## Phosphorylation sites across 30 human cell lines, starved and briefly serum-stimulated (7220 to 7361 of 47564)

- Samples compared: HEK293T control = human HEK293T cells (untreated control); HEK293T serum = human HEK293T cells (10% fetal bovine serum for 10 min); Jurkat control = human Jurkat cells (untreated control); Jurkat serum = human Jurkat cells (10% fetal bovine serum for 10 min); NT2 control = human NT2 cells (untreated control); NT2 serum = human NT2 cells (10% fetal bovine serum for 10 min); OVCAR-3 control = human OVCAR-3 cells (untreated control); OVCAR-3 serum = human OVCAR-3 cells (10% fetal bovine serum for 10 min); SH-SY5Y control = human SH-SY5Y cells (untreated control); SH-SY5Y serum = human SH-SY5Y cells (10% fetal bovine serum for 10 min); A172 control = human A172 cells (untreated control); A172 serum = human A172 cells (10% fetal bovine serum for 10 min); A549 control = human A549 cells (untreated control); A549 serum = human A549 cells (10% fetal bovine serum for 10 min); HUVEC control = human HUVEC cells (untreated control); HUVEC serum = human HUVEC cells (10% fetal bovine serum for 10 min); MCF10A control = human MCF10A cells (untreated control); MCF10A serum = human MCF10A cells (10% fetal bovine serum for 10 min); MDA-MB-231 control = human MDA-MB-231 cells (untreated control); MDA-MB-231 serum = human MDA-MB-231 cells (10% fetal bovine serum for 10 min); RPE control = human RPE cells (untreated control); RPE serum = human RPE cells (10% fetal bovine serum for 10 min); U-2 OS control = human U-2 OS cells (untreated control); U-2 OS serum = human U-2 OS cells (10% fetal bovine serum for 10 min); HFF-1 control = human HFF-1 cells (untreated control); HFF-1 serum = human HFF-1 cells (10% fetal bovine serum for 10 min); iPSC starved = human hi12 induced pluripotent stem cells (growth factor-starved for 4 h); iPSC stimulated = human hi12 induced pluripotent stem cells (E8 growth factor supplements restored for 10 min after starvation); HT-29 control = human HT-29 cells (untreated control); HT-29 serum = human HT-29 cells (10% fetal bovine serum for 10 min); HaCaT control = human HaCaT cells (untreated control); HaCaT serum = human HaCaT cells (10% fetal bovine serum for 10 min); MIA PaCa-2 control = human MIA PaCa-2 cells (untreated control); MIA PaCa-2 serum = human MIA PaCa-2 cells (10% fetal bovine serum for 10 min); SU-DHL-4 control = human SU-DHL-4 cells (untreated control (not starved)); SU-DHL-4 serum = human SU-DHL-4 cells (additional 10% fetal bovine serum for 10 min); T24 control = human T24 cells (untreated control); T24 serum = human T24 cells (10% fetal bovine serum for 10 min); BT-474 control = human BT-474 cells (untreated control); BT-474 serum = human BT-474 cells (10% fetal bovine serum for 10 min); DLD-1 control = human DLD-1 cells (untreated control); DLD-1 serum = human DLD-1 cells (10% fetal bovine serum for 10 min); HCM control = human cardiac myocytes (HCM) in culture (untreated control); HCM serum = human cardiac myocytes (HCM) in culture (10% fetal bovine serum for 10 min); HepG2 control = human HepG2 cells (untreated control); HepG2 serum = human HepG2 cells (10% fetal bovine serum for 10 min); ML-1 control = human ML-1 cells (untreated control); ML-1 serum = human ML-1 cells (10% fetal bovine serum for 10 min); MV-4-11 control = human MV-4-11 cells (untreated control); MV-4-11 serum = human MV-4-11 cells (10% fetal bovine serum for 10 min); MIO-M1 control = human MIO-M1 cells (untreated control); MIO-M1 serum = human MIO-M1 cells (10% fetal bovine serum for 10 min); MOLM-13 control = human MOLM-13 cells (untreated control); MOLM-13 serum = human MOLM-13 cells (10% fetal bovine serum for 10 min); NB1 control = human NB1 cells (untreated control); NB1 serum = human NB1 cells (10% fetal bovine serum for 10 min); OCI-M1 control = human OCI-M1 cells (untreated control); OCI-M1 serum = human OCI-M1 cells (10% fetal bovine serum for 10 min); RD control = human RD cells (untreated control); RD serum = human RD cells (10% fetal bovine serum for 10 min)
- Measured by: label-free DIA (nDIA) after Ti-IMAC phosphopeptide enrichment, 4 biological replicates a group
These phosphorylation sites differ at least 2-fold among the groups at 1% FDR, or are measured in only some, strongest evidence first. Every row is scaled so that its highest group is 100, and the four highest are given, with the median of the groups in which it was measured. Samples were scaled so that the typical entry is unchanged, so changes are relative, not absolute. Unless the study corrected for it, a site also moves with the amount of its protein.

- TMSB10 S12 (Thymosin beta-10) [P63313] | HCM control (100), HCM serum (90), ML-1 serum (37), OCI-M1 control (34), median of 60 (9)
- VAV2 S576 (Guanine nucleotide exchange factor VAV2) [P52735] | T24 control (100), HaCaT serum (99), MDA-MB-231 serum (88), T24 serum (86), median of 56 (20)
- IGF1R T1366 (Insulin-like growth factor 1 receptor) [P08069] | SH-SY5Y control (100), ML-1 control (98), SH-SY5Y serum (84), ML-1 serum (82), median of 42 (21)
- PLEKHG5 S251 (Pleckstrin homology domain-containing family G member 5) [O94827] | HUVEC serum (100), HUVEC control (96), RPE serum (84), HCM control (71), median of 46 (13)
- NEK9 S944 (Serine/threonine-protein kinase Nek9) [Q8TD19] | MOLM-13 control (100), MV-4-11 control (79), OCI-M1 control (77), MV-4-11 serum (61), median of 30 (6)
- KNOP1 S42 (Lysine-rich nucleolar protein 1) [Q1ED39] | iPSC stimulated (100), iPSC starved (54), NT2 serum (51), A549 serum (41), median of 58 (12)
- ZBTB2 S435 (Zinc finger and BTB domain-containing protein 2) [Q8N680] | iPSC stimulated (100), RD serum (79), SH-SY5Y serum (64), RD control (57), median of 58 (8)
- PLEKHA7 S604 (Pleckstrin homology domain-containing family A member 7) [Q6IQ23] | HT-29 serum (100), HT-29 control (78), HaCaT control (63), OVCAR-3 control (56), median of 46 (6)
- PRR36 S243 (Proline-rich protein 36) [Q9H6K5] | SH-SY5Y control (100), OVCAR-3 control (91), A172 control (85), A172 serum (73), median of 34 (17)
- VPS13C S2485 (Intermembrane lipid transfer protein VPS13C) [Q709C8] | HUVEC serum (100), U-2 OS serum (97), HUVEC control (89), MIO-M1 serum (85), median of 54 (17)
- BAZ1B S947 (Tyrosine-protein kinase BAZ1B) [Q9UIG0] | Jurkat control (100), SU-DHL-4 serum (87), Jurkat serum (79), SH-SY5Y serum (32), median of 48 (5)
- KATNB1 S421 (Katanin p80 WD40 repeat-containing subunit B1) [Q9BVA0] | Jurkat serum (100), Jurkat control (90), HEK293T serum (81), T24 control (80), median of 50 (22)
- RING1 S254 (E3 ubiquitin-protein ligase RING1) [Q06587] | U-2 OS serum (100), U-2 OS control (95), MOLM-13 serum (77), MOLM-13 control (76), median of 58 (18)
- THOC2 T1443 (THO complex subunit 2) [Q8NI27] | OCI-M1 control (100), OCI-M1 serum (90), T24 control (51), MV-4-11 serum (48), median of 54 (18)
- ERCC6L S14 (DNA excision repair protein ERCC-6-like) [Q2NKX8] | A549 serum (100), A549 control (98), MDA-MB-231 serum (81), A172 serum (79), median of 54 (28)
- NOLC1 S397 (Nucleolar and coiled-body phosphoprotein 1) [Q14978] | HEK293T control (100), OCI-M1 control (100), Jurkat control (92), OCI-M1 serum (87), median of 56 (31)
- MKI67 S1253 (Proliferation marker protein Ki-67) [P46013] | OCI-M1 control (100), OCI-M1 serum (84), SU-DHL-4 serum (68), SU-DHL-4 control (66), median of 58 (13)
- RAB11FIP5 S332 (Rab11 family-interacting protein 5) [Q9BXF6] | MDA-MB-231 serum (100), RPE control (80), HFF-1 control (79), MDA-MB-231 control (59), median of 24 (5)
- BCL11B S678 (B-cell lymphoma/leukemia 11B) [Q9C0K0] | Jurkat control (100), Jurkat serum (90), U-2 OS serum (<1), U-2 OS control (<1), median of 10 (<1)
- STIP1 S16 (Stress-induced-phosphoprotein 1) [P31948] | BT-474 control (100), BT-474 serum (43), OVCAR-3 serum (32), OVCAR-3 control (27), median of 60 (6)
- PRRC2A T517 (Protein PRRC2A) [P48634] | SH-SY5Y control (100), BT-474 control (98), RD serum (86), MIO-M1 control (82), median of 42 (25)
- SPEN S43 (Msx2-interacting protein) [Q96T58] | HEK293T serum (100), HEK293T control (76), OCI-M1 control (59), OCI-M1 serum (54), median of 52 (8)
- ARHGAP5 S1195 (Rho GTPase-activating protein 5) [Q13017] | MCF10A control (100), MCF10A serum (98), MIA PaCa-2 serum (94), DLD-1 serum (87), median of 56 (20)
- SPRY4 Y52 (Protein sprouty homolog 4) [Q9C004] | MCF10A serum (100), iPSC stimulated (66), MIA PaCa-2 control (37), MIA PaCa-2 serum (31), median of 18 (11)
- RANBP2 T2613 (E3 SUMO-protein ligase RanBP2) [P49792] | iPSC stimulated (100), iPSC starved (92), NT2 serum (56), A549 control (52), median of 58 (24)
- RAPH1 T1228 (Ras-associated and pleckstrin homology domains-containing protein 1) [Q70E73] | MIO-M1 control (100), RD control (92), RD serum (75), MIO-M1 serum (72), median of 38 (6)
- TOR1AIP1 S154 (Torsin-1A-interacting protein 1) [Q5JTV8] | HCM serum (100), U-2 OS serum (98), T24 serum (67), HaCaT serum (61), median of 36 (10)
- PALM2AKAP2 S592 (PALM2-AKAP2 fusion protein) [Q9Y2D5] | SU-DHL-4 control (100), HCM serum (86), HCM control (85), MDA-MB-231 serum (56), median of 24 (11)
- MMACHC S268 (Cyanocobalamin reductase / alkylcobalamin dealkylase) [Q9Y4U1] | HEK293T control (100), HEK293T serum (68), MIO-M1 serum (64), MIA PaCa-2 control (35), median of 30 (10)
- TP53INP1 S156 (Tumor protein p53-inducible nuclear protein 1) [Q96A56] | SU-DHL-4 serum (100), SU-DHL-4 control (97), OCI-M1 control (11), OCI-M1 serum (9), median of 16 (1)
- SLF2 S317 (SMC5-SMC6 complex localization factor protein 2) [Q8IX21] | RD serum (100), Jurkat control (88), RD control (84), HEK293T control (68), median of 46 (27)
- USP10 S547 (Ubiquitin carboxyl-terminal hydrolase 10) [Q14694] | MIA PaCa-2 serum (100), MIA PaCa-2 control (91), NT2 control (86), T24 control (83), median of 56 (29)
- TRIM24 S110 (Transcription intermediary factor 1-alpha) [O15164] | iPSC starved (100), iPSC stimulated (96), HepG2 serum (60), SH-SY5Y serum (57), median of 52 (17)
- AHNAK S5054 (Neuroblast differentiation-associated protein AHNAK) [Q09666] | MIO-M1 serum (100), HFF-1 control (66), HFF-1 serum (65), HCM control (40), median of 20 (18)
- AGTPBP1 S1168 (Cytosolic carboxypeptidase 1) [Q9UPW5] | MDA-MB-231 serum (100), iPSC stimulated (98), MOLM-13 serum (88), MOLM-13 control (80), median of 34 (22)
- HDAC5 S55 (Histone deacetylase 5) [Q9UQL6] | NB1 control (100), SU-DHL-4 serum (78), MV-4-11 control (58), MV-4-11 serum (45), median of 50 (5)
- TAX1BP1 S124 (Tax1-binding protein 1) [Q86VP1] | DLD-1 control (100), DLD-1 serum (97), A172 serum (66), MV-4-11 serum (61), median of 40 (16)
- LAD1 S356 (Ladinin-1) [O00515] | MCF10A serum (100), MCF10A control (75), HaCaT serum (56), HaCaT control (40), median of 18 (13)
- RB1 S624 (Retinoblastoma-associated protein) [P06400] | T24 serum (100), U-2 OS serum (58), HT-29 control (51), HT-29 serum (49), median of 54 (14)
- HOMEZ T451 (Homeobox and leucine zipper protein Homez) [Q8IX15] | BT-474 control (100), BT-474 serum (88), HepG2 control (68), HEK293T control (66), median of 60 (17)
- PI4K2A S468 (Phosphatidylinositol 4-kinase type 2-alpha) [Q9BTU6] | HCM control (100), HCM serum (75), MIO-M1 serum (60), MIO-M1 control (54), median of 38 (11)
- RGL2 S578 (Ral guanine nucleotide dissociation stimulator-like 2) [O15211] | NB1 serum (100), HUVEC control (98), HUVEC serum (91), RPE serum (86), median of 44 (17)
- HNRNPA2B1 S29 (Heterogeneous nuclear ribonucleoproteins A2/B1) [P22626] | OCI-M1 serum (100), OCI-M1 control (84), SU-DHL-4 serum (83), MOLM-13 serum (77), median of 60 (5)
- HDLBP S904 (Vigilin) [Q00341] | HCM serum (100), HCM control (54), HFF-1 serum (40), MIO-M1 serum (20), median of 32 (1)
- INCENP S446 (Inner centromere protein) [Q9NQS7] | HEK293T control (100), OVCAR-3 control (96), OVCAR-3 serum (90), T24 control (85), median of 44 (16)
- GRB10 S418 (Growth factor receptor-bound protein 10) [Q13322] | HUVEC serum (100), RD serum (83), HUVEC control (77), BT-474 serum (77), median of 42 (25)
- RRP1B S245 (Ribosomal RNA processing protein 1 homolog B) [Q14684] | Jurkat serum (100), OCI-M1 serum (68), iPSC stimulated (65), Jurkat control (65), median of 58 (12)
- TRIML2 S6 (Probable E3 ubiquitin-protein ligase TRIML2) [Q8N7C3] | NT2 serum (100), iPSC stimulated (98), iPSC starved (81), NT2 control (67), median of 20 (13)
- EPG5 S1393 (Ectopic P granules protein 5 homolog) [Q9HCE0] | HCM control (100), HFF-1 control (86), HCM serum (80), MDA-MB-231 serum (78), median of 30 (15)
- EIF4ENIF1 S342 (Eukaryotic translation initiation factor 4E transporter) [Q9NRA8] | HCM serum (100), MCF10A serum (85), ML-1 serum (83), HUVEC serum (57), median of 40 (15)
- CAVIN1 T302 (Caveolae-associated protein 1) [Q6NZI2] | HCM control (100), HCM serum (91), MIO-M1 control (84), ML-1 serum (84), median of 36 (35)
- TBC1D9B S1241 (TBC1 domain family member 9B) [Q66K14] | MV-4-11 control (100), MV-4-11 serum (96), MCF10A control (95), MCF10A serum (88), median of 56 (30)
- OGFRL1 S330 (Opioid growth factor receptor-like protein 1) [Q5TC84] | T24 control (100), MDA-MB-231 serum (97), MDA-MB-231 control (87), T24 serum (47), median of 32 (14)
- COBL S47 (Protein cordon-bleu) [O75128] | BT-474 serum (100), BT-474 control (80), RD serum (41), RD control (38), median of 18 (14)
- PACC1 S52 (Proton-activated chloride channel) [Q9H813] | MV-4-11 control (100), NB1 control (84), Jurkat serum (82), Jurkat control (73), median of 36 (16)
- CAMSAP1 S217 (Calmodulin-regulated spectrin-associated protein 1) [Q5T5Y3] | SH-SY5Y serum (100), SH-SY5Y control (96), NB1 control (63), T24 control (48), median of 50 (15)
- ZFHX3 S3161 (Zinc finger homeobox protein 3) [Q15911] | SH-SY5Y control (100), SH-SY5Y serum (84), HCM control (69), BT-474 serum (66), median of 32 (26)
- WNK1 S2032 (Serine/threonine-protein kinase WNK1) [Q9H4A3] | MIA PaCa-2 serum (100), MIA PaCa-2 control (97), MCF10A control (74), MOLM-13 serum (66), median of 60 (34)
- NEDD9 S369 (Enhancer of filamentation 1) [Q14511] | HepG2 serum (100), HepG2 control (74), HUVEC control (72), MV-4-11 serum (62), median of 32 (8)
- TP53BP1 T321 (TP53-binding protein 1) [Q12888] | HT-29 control (100), ML-1 control (89), ML-1 serum (81), RPE control (69), median of 50 (17)
- ZNF267 S105 (Zinc finger protein 267) [Q14586] | MV-4-11 control (100), MV-4-11 serum (89), DLD-1 serum (67), HepG2 serum (34), median of 30 (4)
- TRAF3 S9 (TNF receptor-associated factor 3) [Q13114] | NB1 serum (100), HCM serum (91), NB1 control (90), OVCAR-3 serum (65), median of 48 (10)
- CDC6 S45 (Cell division control protein 6 homolog) [Q99741] | iPSC starved (100), iPSC stimulated (82), Jurkat control (62), HEK293T control (61), median of 54 (15)
- GIGYF1 S137 (GRB10-interacting GYF protein 1) [O75420] | NT2 control (100), MIA PaCa-2 control (96), HT-29 control (79), HEK293T control (76), median of 54 (5)
- KMT2D S2640 (Histone-lysine N-methyltransferase 2D) [O14686] | HT-29 serum (100), HaCaT serum (87), HT-29 control (85), HaCaT control (69), median of 50 (11)
- SEH1L S190 (Nucleoporin SEH1) [Q96EE3] | MCF10A control (100), MCF10A serum (71), NB1 serum (62), NB1 control (58), median of 40 (19)
- MYH9 S364 (Myosin-9) [P35579] | T24 control (100), T24 serum (75), HUVEC control (59), OVCAR-3 serum (27), median of 42 (8)
- HNRNPA3 S112 (Heterogeneous nuclear ribonucleoprotein A3) [P51991] | MOLM-13 control (100), MOLM-13 serum (90), SU-DHL-4 control (70), HepG2 control (57), median of 42 (10)
- PAG1 Y359 (Phosphoprotein associated with glycosphingolipid-enriched microdomains 1) [Q9NWQ8] | SU-DHL-4 control (100), SU-DHL-4 serum (69), MOLM-13 control (59), MOLM-13 serum (48), median of 24 (6)
- JMJD1C S641 (Probable JmjC domain-containing histone demethylation protein 2C) [Q15652] | iPSC starved (100), MOLM-13 control (100), MOLM-13 serum (88), iPSC stimulated (74), median of 52 (22)
- KDM6B T637 (Lysine-specific demethylase 6B) [O15054] | BT-474 serum (100), NB1 serum (68), OVCAR-3 serum (65), MIA PaCa-2 serum (41), median of 44 (7)
- CEP170 S1059 (Centrosomal protein of 170 kDa) [Q5SW79] | HCM serum (100), HCM control (96), HUVEC control (83), HUVEC serum (82), median of 54 (26)
- PEX19 S66 (Peroxisomal biogenesis factor 19) [P40855] | HaCaT serum (100), SU-DHL-4 control (91), SH-SY5Y control (81), SU-DHL-4 serum (67), median of 26 (29)
- LBR S99 (Delta(14)-sterol reductase LBR) [Q14739] | HaCaT serum (100), HaCaT control (87), MIA PaCa-2 serum (60), T24 control (45), median of 54 (2)
- TRAIP S295 (E3 ubiquitin-protein ligase TRAIP) [Q9BWF2] | Jurkat control (100), Jurkat serum (88), iPSC stimulated (58), DLD-1 serum (58), median of 42 (12)
- BCL2L12 S111 (Bcl-2-like protein 12) [Q9HB09] | MDA-MB-231 control (100), MDA-MB-231 serum (92), SU-DHL-4 control (90), SU-DHL-4 serum (70), median of 60 (15)
- GORASP2 T222 (Golgi reassembly-stacking protein 2) [Q9H8Y8] | HepG2 serum (100), HepG2 control (92), BT-474 serum (90), HUVEC serum (66), median of 60 (14)
- FRS2 S327 (Fibroblast growth factor receptor substrate 2) [Q8WU20] | HFF-1 serum (100), ML-1 serum (90), MIO-M1 serum (88), HCM serum (69), median of 50 (12)
- PPIP5K2 S1108 (Inositol hexakisphosphate and diphosphoinositol-pentakisphosphate kinase 2) [O43314] | MIO-M1 serum (100), HCM serum (85), HFF-1 serum (82), HCM control (72), median of 54 (9)
- RBMX S143 (RNA-binding motif protein, X chromosome) [P38159] | MV-4-11 serum (100), MV-4-11 control (76), SH-SY5Y serum (29), U-2 OS control (24), median of 46 (10)
- RALGPS2 S308 (Ras-specific guanine nucleotide-releasing factor RalGPS2) [Q86X27] | HFF-1 control (100), HUVEC serum (87), HFF-1 serum (83), OVCAR-3 control (76), median of 50 (31)
- RAB34 S244 (Ras-related protein Rab-34) [Q9BZG1] | HFF-1 serum (100), HFF-1 control (73), HCM serum (46), RPE serum (36), median of 44 (17)
- MARK3 S391 (MAP/microtubule affinity-regulating kinase 3) [P27448] | SU-DHL-4 control (100), SU-DHL-4 serum (95), OVCAR-3 serum (41), BT-474 serum (38), median of 56 (7)
- OXR1 S307 (Oxidation resistance protein 1) [Q8N573] | T24 serum (100), MV-4-11 control (58), HaCaT serum (33), OVCAR-3 serum (29), median of 24 (5)
- CRACR2A S473 (EF-hand calcium-binding domain-containing protein 4B) [Q9BSW2] | MOLM-13 control (100), MOLM-13 serum (88), U-2 OS serum (84), MV-4-11 control (77), median of 42 (16)
- GLCCI1 S303 (Glucocorticoid-induced transcript 1 protein) [Q86VQ1] | NB1 control (100), NB1 serum (85), SU-DHL-4 control (77), SU-DHL-4 serum (67), median of 60 (3)
- BCAR3 S338 (Breast cancer anti-estrogen resistance protein 3) [O75815] | HT-29 serum (100), HT-29 control (91), MIO-M1 control (87), HaCaT serum (84), median of 44 (34)
- RASSF7 T129 (Ras association domain-containing protein 7) [Q02833] | HaCaT control (100), HaCaT serum (58), HT-29 control (32), HT-29 serum (31), median of 48 (5)
- MKI67 T1503 (Proliferation marker protein Ki-67) [P46013] | HaCaT serum (100), OCI-M1 control (97), HaCaT control (95), DLD-1 control (93), median of 54 (33)
- MAGI3 S699 (Membrane-associated guanylate kinase, WW and PDZ domain-containing protein 3) [Q5TCQ9] | HEK293T control (100), DLD-1 control (99), SH-SY5Y serum (71), DLD-1 serum (71), median of 46 (22)
- NAV3 S1190 (Neuron navigator 3) [Q8IVL0] | MV-4-11 control (100), RD control (84), MV-4-11 serum (75), A172 control (68), median of 22 (10)
- STXBP3 S323 (Syntaxin-binding protein 3) [O00186] | HCM serum (100), MV-4-11 control (92), HCM control (78), MIA PaCa-2 serum (78), median of 36 (27)
- C6orf132 T297 (Uncharacterized protein C6orf132) [Q5T0Z8] | MCF10A control (100), MCF10A serum (98), HaCaT serum (81), DLD-1 serum (78), median of 20 (12)
- KIF16B S398 (Kinesin-like protein KIF16B) [Q96L93] | BT-474 control (100), BT-474 serum (99), A549 control (61), A549 serum (54), median of 58 (15)
- DNAJA1 S83 (DnaJ homolog subfamily A member 1) [P31689] | iPSC stimulated (100), iPSC starved (60), OCI-M1 serum (55), U-2 OS serum (53), median of 58 (11)
- ACSS2 S267 (Acetyl-coenzyme A synthetase, cytoplasmic) [Q9NR19] | BT-474 control (100), BT-474 serum (95), HepG2 serum (58), HepG2 control (57), median of 60 (13)
- HNRNPUL2 S597 (Heterogeneous nuclear ribonucleoprotein U-like protein 2) [Q1KMD3] | SU-DHL-4 control (100), MOLM-13 serum (85), SU-DHL-4 serum (76), MOLM-13 control (71), median of 50 (5)
- SUN2 S324 (SUN domain-containing protein 2) [Q9UH99] | HepG2 serum (100), HepG2 control (97), HFF-1 serum (40), HFF-1 control (32), median of 28 (8)
- CDR2 S344 (Cerebellar degeneration-related protein 2) [Q01850] | HCM serum (100), HCM control (87), MIO-M1 serum (64), ML-1 serum (64), median of 42 (6)
- HJURP S448 (Holliday junction recognition protein) [Q8NCD3] | NT2 control (100), NT2 serum (87), Jurkat control (77), Jurkat serum (70), median of 56 (30)
- FILIP1L S791 (Filamin A-interacting protein 1-like) [Q4L180] | HUVEC serum (100), HepG2 serum (95), MIO-M1 serum (93), HUVEC control (89), median of 40 (8)
- CALD1 S677 (Caldesmon) [Q05682] | HCM control (100), HCM serum (67), HFF-1 control (43), MIO-M1 serum (40), median of 18 (3)
- PCNT S2177 (Pericentrin) [O95613] | OCI-M1 serum (100), OCI-M1 control (69), MOLM-13 serum (67), MOLM-13 control (56), median of 50 (5)
- MYO9A S1358 (Unconventional myosin-IXa) [B2RTY4] | RPE control (100), HFF-1 control (69), RPE serum (50), HFF-1 serum (41), median of 60 (6)
- CDC42EP3 S100 (Cdc42 effector protein 3) [Q9UKI2] | HFF-1 serum (100), RPE serum (85), RPE control (55), HFF-1 control (38), median of 54 (8)
- GSR T383 (Glutathione reductase, mitochondrial) [P00390] | A549 control (100), A549 serum (96), HepG2 serum (59), HepG2 control (56), median of 34 (4)
- FOXC2 S215 (Forkhead box protein C2) [Q99958] | RPE control (100), T24 control (67), HUVEC control (57), RPE serum (53), median of 16 (10)
- CLIP4 S609 (CAP-Gly domain-containing linker protein 4) [Q8N3C7] | HFF-1 serum (100), HCM serum (85), MCF10A serum (75), ML-1 serum (65), median of 26 (14)
- RASAL2 S946 (Ras GTPase-activating protein nGAP) [Q9UJF2] | MCF10A serum (100), NB1 serum (70), U-2 OS control (69), NB1 control (64), median of 34 (35)
- PAK1 S204 (Serine/threonine-protein kinase PAK 1) [Q13153] | OVCAR-3 control (100), OVCAR-3 serum (85), HFF-1 serum (71), iPSC stimulated (60), median of 60 (14)
- ZFP36L2 S490 (mRNA decay activator protein ZFP36L2) [P47974] | MCF10A serum (100), MCF10A control (76), U-2 OS serum (63), HCM serum (46), median of 58 (24)
- KTI12 S184 (Protein KTI12 homolog) [Q96EK9] | OCI-M1 serum (100), OCI-M1 control (92), MOLM-13 control (88), MOLM-13 serum (87), median of 50 (23)
- PRCC S241 (Proline-rich protein PRCC) [Q92733] | NB1 serum (100), NB1 control (85), SH-SY5Y control (68), DLD-1 serum (67), median of 58 (24)
- TESPA1 S454 (Protein TESPA1) [A2RU30] | SU-DHL-4 control (100), SU-DHL-4 serum (93), OCI-M1 serum (62), OCI-M1 control (56), median of 12 (1)
- TOP2A S1392 (DNA topoisomerase 2-alpha) [P11388] | iPSC stimulated (100), iPSC starved (97), SH-SY5Y control (43), U-2 OS serum (42), median of 46 (21)
- MAP1A S896 (Microtubule-associated protein 1A) [P78559] | HFF-1 serum (100), HFF-1 control (90), A172 serum (87), A172 control (77), median of 40 (18)
- SPEG S390 (Striated muscle preferentially expressed protein kinase) [Q15772] | HFF-1 control (100), A172 control (70), A172 serum (56), RPE control (53), median of 34 (10)
- ANAPC1 S343 (Anaphase-promoting complex subunit 1) [Q9H1A4] | HEK293T serum (100), HEK293T control (85), HepG2 serum (76), NT2 control (58), median of 58 (17)
- PHF2 S899 (Lysine-specific demethylase PHF2) [O75151] | HT-29 control (100), HT-29 serum (90), ML-1 control (66), MIA PaCa-2 control (57), median of 60 (21)
- ROBO1 S1442 (Roundabout homolog 1) [Q9Y6N7] | HepG2 serum (100), HepG2 control (89), MIO-M1 serum (74), MIO-M1 control (70), median of 52 (19)
- AKAP13 S1282 (A-kinase anchor protein 13) [Q12802] | ML-1 control (100), MCF10A serum (91), MCF10A control (89), HUVEC control (73), median of 46 (38)
- DLGAP4 S665 (Disks large-associated protein 4) [Q9Y2H0] | MIO-M1 serum (100), MIO-M1 control (63), HCM control (45), HFF-1 control (43), median of 56 (6)
- MKNK1 S460 (MAP kinase-interacting serine/threonine-protein kinase 1) [Q9BUB5] | Jurkat control (100), HaCaT serum (90), HaCaT control (87), Jurkat serum (44), median of 30 (8)
- RASSF8 S129 (Ras association domain-containing protein 8) [Q8NHQ8] | HFF-1 control (100), T24 control (81), HFF-1 serum (80), HCM control (66), median of 48 (15)
- L3MBTL3 S75 (Lethal(3)malignant brain tumor-like protein 3) [Q96JM7] | DLD-1 serum (100), HUVEC serum (87), T24 serum (84), RPE serum (83), median of 34 (32)
- STRADA S46 (STE20-related kinase adapter protein alpha) [Q7RTN6] | MV-4-11 serum (100), MV-4-11 control (71), MOLM-13 serum (59), Jurkat control (50), median of 40 (18)
- AKAP12 S783 (A-kinase anchor protein 12) [Q02952] | HUVEC serum (100), HUVEC control (64), A172 serum (52), HFF-1 serum (50), median of 30 (8)
- C8orf88 S70 (Uncharacterized protein C8orf88) [P0DMB2] | U-2 OS control (100), U-2 OS serum (70), OCI-M1 serum (67), OCI-M1 control (55), median of 28 (8)
- TDRD7 S859 (Tudor domain-containing protein 7) [Q8NHU6] | MOLM-13 serum (100), MOLM-13 control (84), HEK293T control (77), A549 control (70), median of 60 (29)
- MEPCE S60 (7SK snRNA methylphosphate capping enzyme) [Q7L2J0] | HT-29 control (100), HT-29 serum (91), OCI-M1 control (81), OCI-M1 serum (76), median of 60 (33)
- RAB10 T73 (Ras-related protein Rab-10) [P61026] | HCM serum (100), HCM control (98), A549 serum (98), A549 control (88), median of 32 (7)
- MATR3 S118 (Matrin-3) [P43243] | SU-DHL-4 control (100), SU-DHL-4 serum (88), Jurkat control (82), MV-4-11 control (80), median of 60 (8)
- TRAK1 T539 (Trafficking kinesin-binding protein 1) [Q9UPV9] | HFF-1 serum (100), HFF-1 control (63), NB1 serum (50), NB1 control (40), median of 52 (11)
- BAIAP2 S336 (BAR/IMD domain-containing adapter protein 2) [Q9UQB8] | T24 control (100), HaCaT serum (94), HT-29 serum (94), ML-1 serum (65), median of 36 (20)
- CRIM1 S1016 (Cysteine-rich motor neuron 1 protein) [Q9NZV1] | OVCAR-3 control (100), ML-1 serum (95), HUVEC serum (83), DLD-1 serum (82), median of 40 (11)
- DHX38 T117 (Pre-mRNA-splicing factor ATP-dependent RNA helicase PRP16) [Q92620] | U-2 OS serum (100), U-2 OS control (87), iPSC stimulated (83), DLD-1 serum (74), median of 60 (22)
- MAP3K3 S166 (Mitogen-activated protein kinase kinase kinase 3) [Q99759] | HUVEC serum (100), HCM serum (67), HUVEC control (65), MIO-M1 serum (64), median of 56 (13)
- FAM117A S145 (Protein FAM117A) [Q9C073] | OCI-M1 serum (100), OCI-M1 control (85), SU-DHL-4 control (76), SU-DHL-4 serum (73), median of 56 (7)
- CENPC T130 (Centromere protein C) [Q03188] | SU-DHL-4 control (100), MOLM-13 control (82), MOLM-13 serum (78), OCI-M1 control (72), median of 58 (30)
- YAP1 S382 (Transcriptional coactivator YAP1) [P46937] | HFF-1 control (100), HFF-1 serum (64), T24 control (50), RPE control (46), median of 46 (16)
- CEP170 S1241 (Centrosomal protein of 170 kDa) [Q5SW79] | HUVEC control (100), A172 control (93), HUVEC serum (75), A172 serum (70), median of 56 (9)
- TASOR2 S340 (Protein TASOR 2) [Q5VWN6] | HEK293T serum (100), OCI-M1 control (73), SH-SY5Y control (59), HEK293T control (54), median of 56 (8)